## Polar and lipid metabolites across acorns, leaves and roots of holm oak (Quercus ilex) seedlings

Holm oak acorns from a single tree in southern Spain were germinated and grown for four months in a controlled-climate chamber. The germinated acorn, the leaves and the roots were then harvested separately, freeze-dried and split into polar and apolar extracts for gas chromatography–mass spectrometry. The acorn's cotyledons are the seedling's starch and sugar store, while the leaves photosynthesize and the roots take up water and nutrients.

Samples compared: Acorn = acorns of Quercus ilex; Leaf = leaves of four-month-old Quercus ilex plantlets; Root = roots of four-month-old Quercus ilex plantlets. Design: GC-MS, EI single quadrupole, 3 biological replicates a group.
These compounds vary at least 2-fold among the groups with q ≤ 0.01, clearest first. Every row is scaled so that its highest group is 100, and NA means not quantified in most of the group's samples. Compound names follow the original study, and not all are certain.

molecule	Acorn	Leaf	Root
Citric acid	<1	100	18
Galacturonic acid	<1	100	94
GABA	100	2	11
Maltose	100	4	2
Melibiose	100	32	4
Aspartic acid	100	12	2
Glucose 6-phosphate	9	100	36
Valine	75	8	100
Sucrose	100	12	71
Gallic acid	100	45	9
Lactic acid	10	11	100
Galactose	100	14	92
Maltotriose	100	20	9
Rhamnose	30	100	14
Catechin	11	70	100
Galactaric acid	100	89	20
Mannitol	100	17	54
Threonine	28	22	100
Glycolic acid	31	23	100
Glyceric acid	21	100	9
Asparagine	75	29	100
Alanine	100	35	81
Oxalic acid	100	74	25
Isoleucine	41	16	100
Quinic acid	59	100	35
Viburnitol	60	100	30
Ribonic acid	100	59	37
Sorbitol	100	33	90
Maleic acid	35	71	100
Erythrose	100	84	46
Glutamic acid	48	100	85
Succinic acid	47	90	100

Starch-derived and storage sugars such as maltose, maltotriose, sucrose and melibiose peak in the germinated acorn, as do GABA and aspartic acid, which fits reserve mobilization in the cotyledons. Leaves carry the highest citric acid, glucose 6-phosphate and glyceric acid, an intermediate of photorespiration, along with quinic acid and the cyclitol viburnitol, which is typical of oak foliage. Roots lead in several amino acids such as valine, isoleucine, threonine and asparagine, and in catechin.